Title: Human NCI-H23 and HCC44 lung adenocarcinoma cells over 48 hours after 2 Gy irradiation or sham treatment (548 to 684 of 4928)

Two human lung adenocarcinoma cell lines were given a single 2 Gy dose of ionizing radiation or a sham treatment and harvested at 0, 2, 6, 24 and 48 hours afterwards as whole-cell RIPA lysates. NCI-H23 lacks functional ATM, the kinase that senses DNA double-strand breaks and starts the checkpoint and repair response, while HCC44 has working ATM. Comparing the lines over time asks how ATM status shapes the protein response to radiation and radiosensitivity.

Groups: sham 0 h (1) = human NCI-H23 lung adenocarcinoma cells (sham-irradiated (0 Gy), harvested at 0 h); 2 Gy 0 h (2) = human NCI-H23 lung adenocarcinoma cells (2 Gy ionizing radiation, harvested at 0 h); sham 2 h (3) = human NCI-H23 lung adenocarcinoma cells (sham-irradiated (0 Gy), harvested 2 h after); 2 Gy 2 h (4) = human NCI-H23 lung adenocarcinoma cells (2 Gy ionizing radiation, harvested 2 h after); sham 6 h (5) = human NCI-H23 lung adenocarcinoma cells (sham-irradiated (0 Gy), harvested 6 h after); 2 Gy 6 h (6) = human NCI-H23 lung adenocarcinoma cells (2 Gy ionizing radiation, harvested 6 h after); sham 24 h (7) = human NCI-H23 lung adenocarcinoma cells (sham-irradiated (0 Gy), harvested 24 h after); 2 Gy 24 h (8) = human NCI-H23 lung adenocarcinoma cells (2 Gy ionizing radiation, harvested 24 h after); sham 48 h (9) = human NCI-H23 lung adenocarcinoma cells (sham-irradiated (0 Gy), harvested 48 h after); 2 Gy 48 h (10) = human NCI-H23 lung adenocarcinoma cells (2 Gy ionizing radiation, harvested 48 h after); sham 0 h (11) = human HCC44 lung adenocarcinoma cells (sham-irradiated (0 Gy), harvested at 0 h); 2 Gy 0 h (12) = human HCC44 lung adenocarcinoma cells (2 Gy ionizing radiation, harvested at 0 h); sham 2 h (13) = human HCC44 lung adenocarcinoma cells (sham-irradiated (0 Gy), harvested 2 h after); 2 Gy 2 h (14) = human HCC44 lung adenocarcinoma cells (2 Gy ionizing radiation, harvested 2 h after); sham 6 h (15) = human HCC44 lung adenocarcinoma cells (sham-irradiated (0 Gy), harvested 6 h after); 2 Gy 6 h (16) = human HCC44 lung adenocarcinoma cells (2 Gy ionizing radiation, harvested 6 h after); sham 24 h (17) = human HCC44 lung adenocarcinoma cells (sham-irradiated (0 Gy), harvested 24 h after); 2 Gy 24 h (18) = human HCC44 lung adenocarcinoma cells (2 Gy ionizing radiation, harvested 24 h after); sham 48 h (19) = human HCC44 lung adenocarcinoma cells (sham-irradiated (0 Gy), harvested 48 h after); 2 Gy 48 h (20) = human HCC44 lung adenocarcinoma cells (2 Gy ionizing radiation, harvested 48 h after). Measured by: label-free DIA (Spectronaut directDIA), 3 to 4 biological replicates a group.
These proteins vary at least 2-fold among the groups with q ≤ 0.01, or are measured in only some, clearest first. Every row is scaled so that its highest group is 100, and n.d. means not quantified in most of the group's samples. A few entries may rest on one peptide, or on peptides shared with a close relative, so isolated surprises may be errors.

Gene	Name	sham 0 h (1)	2 Gy 0 h (2)	sham 2 h (3)	2 Gy 2 h (4)	sham 6 h (5)	2 Gy 6 h (6)	sham 24 h (7)	2 Gy 24 h (8)	sham 48 h (9)	2 Gy 48 h (10)	sham 0 h (11)	2 Gy 0 h (12)	sham 2 h (13)	2 Gy 2 h (14)	sham 6 h (15)	2 Gy 6 h (16)	sham 24 h (17)	2 Gy 24 h (18)	sham 48 h (19)	2 Gy 48 h (20)
AATF	Protein AATF	100	56	54	49	58	55	60	49	45	41	17	27	12	13	21	16	12	16	11	14
ATP13A3	Polyamine-transporting ATPase 13A3	27	30	23	26	26	25	22	23	19	21	94	100	81	84	76	81	67	73	63	68
TMLHE	Trimethyllysine dioxygenase, mitochondrial	18	18	13	18	18	13	15	16	19	17	61	57	62	59	60	58	66	71	76	100
CORO1B	Coronin-1B	93	97	86	71	77	85	95	96	100	87	41	43	35	33	39	29	25	33	24	24
CAMSAP3	Calmodulin-regulated spectrin-associated protein 3	61	68	59	67	62	75	72	84	90	100	21	43	22	24	9	13	19	18	23	20
RXRA	Retinoic acid receptor RXR-alpha	23	23	20	20	25	22	20	23	26	20	84	68	78	77	79	81	89	91	82	100
RALGAPB	Ral GTPase-activating protein subunit beta	64	63	68	64	59	74	76	83	100	97	21	21	28	23	22	25	25	24	23	29
KCTD15	BTB/POZ domain-containing protein KCTD15	31	30	29	30	34	33	25	28	23	22	87	90	96	93	100	99	81	73	86	84
NDUFA7	NADH dehydrogenase [ubiquinone] 1 alpha subcomplex subunit 7	28	37	25	24	27	19	21	20	18	21	76	84	63	77	70	69	76	75	100	74
GOT1	Aspartate aminotransferase, cytoplasmic	48	50	70	55	48	75	73	78	95	100	12	12	11	12	16	12	21	12	19	13
PPP2R5D	Serine/threonine-protein phosphatase 2A 56 kDa regulatory subunit delta isoform	61	57	68	71	61	71	80	89	100	89	18	14	17	16	15	16	28	17	19	20
STK4	Serine/threonine-protein kinase 4	72	75	75	79	73	81	82	90	100	96	27	25	31	26	24	27	26	24	25	28
POGLUT2	Protein O-glucosyltransferase 2	28	28	25	24	28	25	22	24	22	24	100	89	85	92	84	90	73	83	80	97
NADK2	NAD kinase 2, mitochondrial	100	100	72	75	90	82	74	79	80	66	17	22	18	21	17	19	20	22	25	29
FAM114A1	Protein NOXP20	66	69	82	68	63	90	95	86	86	100	15	17	12	13	15	13	22	11	21	18
PCSK9	Proprotein convertase subtilisin/kexin type 9	n.d.	26	n.d.	n.d.	n.d.	n.d.	n.d.	n.d.	n.d.	9	19	15	13	13	12	14	42	41	89	100
B4GALNT1	Beta-1,4 N-acetylgalactosaminyltransferase 1	100	97	71	77	99	82	70	67	46	40	26	24	24	21	19	21	22	18	20	21
SLC6A8	Sodium- and chloride-dependent creatine transporter 1	31	25	19	26	25	22	21	20	19	22	99	100	82	85	82	89	68	82	81	98
PPL	Periplakin	78	65	83	64	63	83	67	85	89	100	13	19	21	29	24	18	24	33	29	37
SMURF2	E3 ubiquitin-protein ligase SMURF2	82	81	73	91	100	74	67	70	54	63	31	33	40	38	30	39	23	25	18	22
NEO1	Neogenin	89	100	77	73	92	85	83	74	67	61	22	16	16	23	21	23	24	27	33	33
TMX2	Thioredoxin-related transmembrane protein 2	75	70	56	67	61	54	32	32	25	26	97	100	87	87	80	86	58	69	83	94
MANBA	Beta-mannosidase	22	21	15	18	18	14	19	14	21	14	100	98	92	86	93	91	81	79	89	89
ST3GAL1	CMP-N-acetylneuraminate-beta-galactosamide-alpha-2,3-sialyltransferase 1	24	21	19	17	18	16	16	18	19	26	100	99	79	83	88	76	58	68	69	58
LTA4H	Leukotriene A-4 hydrolase	51	57	75	68	59	74	77	95	100	95	16	14	16	15	15	16	28	15	22	16
HGFAC	Hepatocyte growth factor activator serine protease	57	59	39	42	48	58	36	35	13	23	100	83	89	87	94	90	70	97	67	61
NUDT1	Oxidized purine nucleoside triphosphate hydrolase	61	61	80	72	68	79	87	88	98	100	17	13	18	15	16	15	24	13	21	18
STEAP1	STEAP1 protein	15	18	17	15	17	14	18	15	16	18	91	100	84	86	86	84	90	91	96	100
ZFAND1	AN1-type zinc finger protein 1	19	18	21	27	20	26	27	25	23	22	87	100	69	51	93	79	95	71	92	73
SLCO4A1	Solute carrier organic anion transporter family member 4A1	20	26	20	20	23	18	19	20	19	25	95	100	85	94	95	88	51	68	60	55
SLC1A5	Neutral amino acid transporter B(0)	34	38	32	31	35	31	27	26	22	21	90	100	73	88	91	89	67	73	86	76
PLD1	Phospholipase D1	26	26	18	17	25	11	16	16	17	19	81	76	62	59	64	68	74	90	88	100
SMPD2	Sphingomyelin phosphodiesterase 2	24	25	17	24	23	22	19	22	21	23	100	82	78	75	79	83	65	78	62	66
TFB1M	Dimethyladenosine transferase 1, mitochondrial	29	27	21	27	27	20	21	23	24	21	100	98	84	82	81	85	74	81	79	95
MAP2K3	Dual specificity mitogen-activated protein kinase kinase 3	78	82	86	100	89	98	85	92	97	93	22	27	27	30	25	27	24	24	24	24
DDR1	Epithelial discoidin domain-containing receptor 1	71	100	66	71	82	85	79	78	83	78	10	13	12	14	13	12	16	16	20	27
MSTO1	Protein misato homolog 1	75	71	83	92	76	93	91	100	90	90	25	27	27	26	26	25	32	19	19	18
BCAR1	Breast cancer anti-estrogen resistance protein 1	26	27	34	34	29	29	26	29	24	24	83	85	93	78	100	87	88	76	81	69
SECTM1	Secreted and transmembrane protein 1	17	9	n.d.	n.d.	n.d.	n.d.	n.d.	n.d.	n.d.	n.d.	88	70	73	100	81	74	77	89	49	66
EHD2	EH domain-containing protein 2	17	18	13	18	20	16	20	22	33	25	67	68	65	70	61	62	65	77	79	100
ACTN4	Alpha-actinin-4	22	25	29	28	22	26	28	28	25	23	74	70	86	70	82	76	92	96	100	89
PHLDB3	Pleckstrin homology-like domain family B member 3	76	75	73	63	68	68	75	80	69	100	n.d.	n.d.	71	92	n.d.	n.d.	13	n.d.	n.d.	21
BCAM	Basal cell adhesion molecule	13	15	12	13	15	15	20	21	27	23	19	21	16	19	22	20	34	38	100	83
BCL2L13	Bcl-2-like protein 13	23	28	19	21	21	21	21	19	21	28	84	73	70	75	79	73	78	90	100	87
VAMP8	Vesicle associated membrane protein 8	23	27	26	21	20	23	25	21	22	30	72	78	55	62	72	67	76	69	100	77
PXN	Paxillin	61	63	69	73	62	77	78	92	100	85	22	23	20	20	21	21	25	19	19	19
CHURC1-FNTB	Protein farnesyltransferase subunit beta	65	62	83	89	69	89	88	100	86	84	19	16	22	16	18	19	23	17	19	14
FPGT	Fucose-1-phosphate guanylyltransferase	39	44	60	61	47	56	70	88	100	86	n.d.	5	14	15	n.d.	6	8	n.d.	2	n.d.
PPM1L	Protein phosphatase 1L	81	84	61	59	69	62	62	66	100	85	24	22	25	25	22	22	20	26	32	33
ETV3	ETS translocation variant 3	88	89	87	92	100	88	81	83	61	62	29	28	30	39	36	34	20	23	19	19
RIPK4	Receptor-interacting serine/threonine-protein kinase 4	14	16	17	19	17	19	11	20	22	22	79	78	100	80	92	92	66	69	48	58
HSPA2	Heat shock-related 70 kDa protein 2	59	59	91	79	68	82	80	85	86	100	18	19	22	22	19	22	22	17	19	17
EMC9	ER membrane protein complex subunit 9	100	96	73	80	86	77	64	60	46	55	14	15	19	27	22	18	13	16	11	15
OTULIN	Ubiquitin thioesterase otulin	21	18	23	28	18	25	24	29	25	25	82	72	68	60	80	72	100	68	73	73
CD82	CD82 antigen	7	15	10	21	11	13	13	12	15	8	100	83	74	87	89	82	62	84	39	40
UBE2Q1	Ubiquitin-conjugating enzyme E2 Q1	61	63	74	74	65	74	84	92	85	100	15	23	17	13	11	18	20	16	19	18
YEATS2	YEATS domain-containing protein 2	27	20	16	16	17	14	19	16	18	14	90	100	47	47	89	67	58	75	63	58
CDCP1	CUB domain-containing protein 1	22	28	20	22	24	21	21	23	31	29	96	100	74	83	93	89	71	78	79	75
LITAF	Lipopolysaccharide-induced tumor necrosis factor-alpha factor	8	11	10	9	11	13	15	14	13	18	38	46	52	42	53	49	61	60	100	83
ARHGAP10	Rho GTPase-activating protein 10	20	20	32	37	24	21	20	22	22	25	96	85	100	84	97	99	90	97	72	72
SLC25A44	Solute carrier family 25 member 44	100	98	66	78	89	73	74	78	65	74	25	24	22	23	20	25	18	22	21	24
RBM38	RNA-binding protein 38	35	43	25	27	48	21	17	7	7	7	100	92	73	78	88	65	32	50	42	18
CDK16	Cyclin-dependent kinase 16	63	62	55	67	49	59	62	76	100	93	22	24	19	23	24	25	20	25	23	16
H1-10	Histone H1.10	67	52	61	48	57	50	63	54	100	63	19	20	19	19	19	16	23	21	27	31
LRRC8C	Volume-regulated anion channel subunit LRRC8C	25	27	22	24	26	24	22	22	21	21	100	97	91	90	84	94	67	75	53	57
MTHFD1L	Monofunctional C1-tetrahydrofolate synthase, mitochondrial	100	96	70	81	89	74	67	72	67	64	31	30	26	30	26	29	23	26	25	28
HAT1	Histone acetyltransferase type B catalytic subunit	66	59	87	87	67	95	98	100	92	90	15	16	17	16	18	16	29	16	22	18
LRP8	Low-density lipoprotein receptor-related protein 8	21	27	24	22	24	22	24	24	26	25	98	100	78	81	91	92	82	78	97	79
PPTC7	Protein phosphatase PTC7 homolog	100	86	68	75	87	70	57	62	51	54	27	27	30	33	26	29	23	26	18	26
PEMT	Phosphatidylethanolamine N-methyltransferase	100	86	67	74	71	81	70	77	70	60	19	10	21	25	18	26	27	31	26	33
PGAP4	GPI-N-acetylgalactosamine transferase PGAP4	33	29	17	20	26	21	21	21	24	19	100	91	85	84	84	84	81	87	80	97
KIAA1549	UPF0606 protein KIAA1549	30	35	26	29	28	25	27	27	22	19	100	90	83	83	84	93	86	82	88	75
TST	Thiosulfate sulfurtransferase	28	25	19	23	23	22	22	23	22	22	60	64	65	64	59	61	77	79	89	100
SEPTIN6	Septin-6	25	31	22	26	24	26	28	31	34	36	67	68	64	63	66	75	78	88	100	95
TRIM16	Tripartite motif-containing protein 16	19	14	18	26	19	16	16	18	18	16	77	65	70	55	81	70	100	63	69	61
VAMP5	Vesicle-associated membrane protein 5	37	33	25	32	18	n.d.	n.d.	16	3	18	36	47	36	32	44	38	49	53	100	74
CTTNBP2NL	CTTNBP2 N-terminal-like protein	77	100	92	76	83	88	84	79	79	85	16	21	23	29	25	25	40	31	60	41
ERRFI1	ERBB receptor feedback inhibitor 1	52	61	67	47	46	57	74	70	91	100	21	14	15	19	18	16	13	12	18	13
RHOF	Rho-related GTP-binding protein RhoF	80	75	56	70	78	68	75	84	100	90	25	25	23	26	24	24	19	22	21	25
TOMM40L	Mitochondrial import receptor subunit TOM40B	100	89	62	76	87	79	67	71	67	57	24	15	22	23	20	24	20	22	20	25
PAAF1	Proteasomal ATPase-associated factor 1	48	43	64	60	51	64	70	81	100	93	16	15	19	17	20	19	27	15	20	13
LPCAT3	Lysophospholipid acyltransferase 5	85	83	65	70	85	77	74	77	100	79	31	27	28	32	29	31	32	35	41	49
TSPAN3	Tetraspanin-3	24	21	24	14	20	19	16	17	12	15	64	79	58	67	67	79	71	61	100	73
NDRG1	Protein NDRG1	57	62	72	59	52	68	67	70	96	100	24	26	30	25	24	23	20	17	14	16
FADD	FAS-associated death domain protein	66	74	100	70	62	96	77	84	73	94	14	13	17	21	17	15	21	13	24	11
GNB4	Guanine nucleotide-binding protein subunit beta-4	27	30	23	28	28	26	25	26	23	20	92	99	76	74	81	81	86	95	91	100
MEGF9	Multiple epidermal growth factor-like domains protein 9	n.d.	9	n.d.	11	n.d.	9	11	n.d.	11	4	45	44	48	53	55	51	71	60	100	77
SLC25A51	Mitochondrial nicotinamide adenine dinucleotide transporter SLC25A51	100	98	63	74	87	76	70	76	69	63	27	24	25	25	19	21	21	20	19	24
MGAT4B	Alpha-1,3-mannosyl-glycoprotein 4-beta-N-acetylglucosaminyltransferase B	26	31	24	25	28	25	23	21	24	20	100	83	78	86	80	89	73	82	84	98
RUSC1	AP-4 complex accessory subunit RUSC1	72	74	64	69	70	76	92	99	98	100	20	25	29	27	19	28	32	22	21	26
GATM	Glycine amidinotransferase, mitochondrial	87	100	69	66	81	76	71	68	79	67	n.d.	n.d.	n.d.	29	n.d.	n.d.	n.d.	n.d.	n.d.	18
HAX1	HCLS1-associated protein X-1	90	96	85	80	88	88	94	91	100	95	27	33	37	36	30	32	33	31	30	31
HELB	DNA helicase B	61	63	82	82	68	83	82	91	82	100	8	n.d.	26	28	24	22	23	25	18	18
ATP1B1	Sodium/potassium-transporting ATPase subunit beta-1	27	30	23	23	26	22	22	22	27	22	88	82	70	84	87	81	80	88	100	93
TRAF1	TNF receptor-associated factor 1	24	27	28	37	26	25	17	20	17	20	68	76	100	76	88	90	45	42	38	40
PPM1F	Protein phosphatase 1F	59	54	71	69	61	75	76	82	95	100	18	18	18	22	17	20	26	15	23	20
HLA-A	HLA class I histocompatibility antigen, A alpha chain	17	26	21	23	23	22	20	18	17	18	57	65	49	55	65	61	67	70	100	84
TIMELESS	Protein timeless homolog	56	52	82	79	65	85	93	100	84	94	18	11	19	16	22	18	28	14	17	12
MAN2B1	Lysosomal alpha-mannosidase	33	42	26	30	32	27	22	25	30	27	92	100	75	77	87	83	78	86	86	88
SQSTM1	Sequestosome-1	27	27	29	28	23	30	24	25	21	25	100	100	86	69	98	89	90	66	71	53
MBP	Myelin basic protein	17	23	18	19	18	19	22	19	28	25	81	100	81	86	94	75	87	100	100	82
MACROD1	ADP-ribose glycohydrolase MACROD1	71	69	45	55	60	52	54	63	100	67	18	20	20	20	18	18	22	23	32	35
ERAP1	Endoplasmic reticulum aminopeptidase 1	91	100	79	82	92	90	86	84	83	76	25	24	23	26	23	26	25	26	30	31
CARS1	Cysteine--tRNA ligase, cytoplasmic	49	51	63	70	52	68	73	85	100	88	23	22	24	24	22	21	28	19	28	24
RAB27A	Ras-related protein Rab-27A	30	30	25	27	29	26	23	23	28	26	100	95	82	90	91	93	78	94	89	90
PPP3CA	Protein phosphatase 3 catalytic subunit alpha	23	23	28	27	25	26	30	33	40	44	67	63	59	53	69	63	100	69	93	86
EHD4	EH domain-containing protein 4	33	32	23	30	31	28	24	26	32	30	90	100	85	93	90	89	81	93	91	100
TGFB1	Transforming growth factor beta-1 proprotein	42	38	33	40	41	32	26	24	20	24	85	100	77	80	79	84	55	67	58	63
ELF1	ETS-related transcription factor Elf-1	32	32	29	20	24	29	30	24	22	17	100	90	75	79	92	85	67	75	66	54
IGSF8	Immunoglobulin superfamily member 8	48	51	36	40	52	46	49	57	100	63	22	22	16	21	19	20	17	19	20	17
SMARCE1	SWI/SNF-related matrix-associated actin-dependent regulator of chromatin subfamily E member 1	89	90	100	53	68	79	83	69	67	78	24	29	19	26	25	23	23	34	29	21
ATP11C	Phospholipid-transporting ATPase IG	30	29	21	28	27	26	23	27	32	27	89	81	78	74	71	82	79	77	88	100
SLC25A46	Mitochondrial outer membrane protein SLC25A46	39	34	24	30	32	24	19	21	21	19	100	100	86	86	92	93	73	85	75	93
MYL6	Myosin light polypeptide 6	24	23	27	20	21	22	26	23	23	27	66	69	46	46	68	53	68	70	100	78
TSPAN9	Tetraspanin-9	61	81	51	48	56	66	79	72	100	51	8	9	10	10	14	13	13	10	16	17
PPME1	Protein phosphatase methylesterase 1	60	62	70	76	60	77	79	91	100	95	21	21	21	19	19	20	28	20	23	20
GATAD2A	Transcriptional repressor p66-alpha	36	28	26	20	20	19	24	20	19	15	100	86	66	68	86	66	60	72	49	42
RSBN1	Lysine-specific demethylase 9	99	78	100	90	96	87	90	92	92	88	24	32	29	28	32	30	28	30	27	32
SOAT1	Sterol O-acyltransferase 1	28	30	25	27	28	26	24	27	27	25	96	98	86	87	83	100	76	87	84	95
PODXL2	Podocalyxin-like protein 2	14	21	11	19	16	21	18	17	13	17	40	32	38	29	42	49	59	69	100	74
EIF4G1	Eukaryotic translation initiation factor 4 gamma 1	29	30	39	38	33	37	34	35	33	37	88	97	100	88	97	97	87	83	81	74
HEXA	Beta-hexosaminidase subunit alpha	30	32	22	24	27	23	21	23	32	27	84	81	67	70	76	77	77	82	83	100
FUT8	Alpha-(1,6)-fucosyltransferase	31	30	21	25	28	24	22	22	25	21	95	100	78	78	78	81	67	75	57	68
BUB1	Mitotic checkpoint serine/threonine-protein kinase BUB1	62	64	66	79	76	93	62	100	33	47	28	24	36	38	27	50	23	27	22	25
TACSTD2	Tumor-associated calcium signal transducer 2	48	12	25	29	27	34	9	n.d.	8	n.d.	39	43	31	42	39	40	57	53	100	81
IFIT5	Interferon-induced protein with tetratricopeptide repeats 5	14	14	18	24	22	18	17	19	22	26	61	60	86	70	67	84	96	77	100	96
HLX	H2.0 like homeobox	37	43	35	39	31	44	24	13	6	12	99	100	86	66	49	74	30	31	19	16
ARRDC1	Arrestin domain-containing protein 1	32	29	23	28	30	27	26	29	28	31	86	84	82	83	82	83	84	99	100	87
UNC119	Protein unc-119 homolog A	57	70	71	78	69	85	90	100	93	95	24	22	27	25	24	22	31	23	31	26
COL5A1	Collagen alpha-1(V) chain	23	30	11	24	52	7	12	13	6	n.d.	100	93	76	75	75	77	66	81	64	61
CYP2S1	Cytochrome P450 2S1	90	87	74	78	88	77	76	81	100	89	27	24	22	29	21	23	23	27	24	30
GCAT	2-amino-3-ketobutyrate coenzyme A ligase, mitochondrial	18	18	20	20	13	12	17	17	16	17	71	54	64	83	55	59	66	81	98	100
ARHGAP18	Rho GTPase-activating protein 18	21	19	28	33	21	25	29	30	46	49	86	85	92	74	88	86	100	76	83	83
PAPOLA	Poly(A) polymerase alpha	23	23	33	34	31	34	29	33	37	36	59	62	98	92	96	100	90	71	91	87
MCCC1	Methylcrotonoyl-CoA carboxylase subunit alpha, mitochondrial	25	24	18	19	24	19	18	19	25	23	66	57	62	60	56	62	64	73	78	100
SMIM26	Small integral membrane protein 26	32	32	18	29	36	29	26	29	23	19	93	92	83	78	84	83	78	88	92	100
ATG7	Ubiquitin-like modifier-activating enzyme ATG7	43	43	60	61	50	64	66	76	100	80	15	14	19	18	18	19	28	17	23	20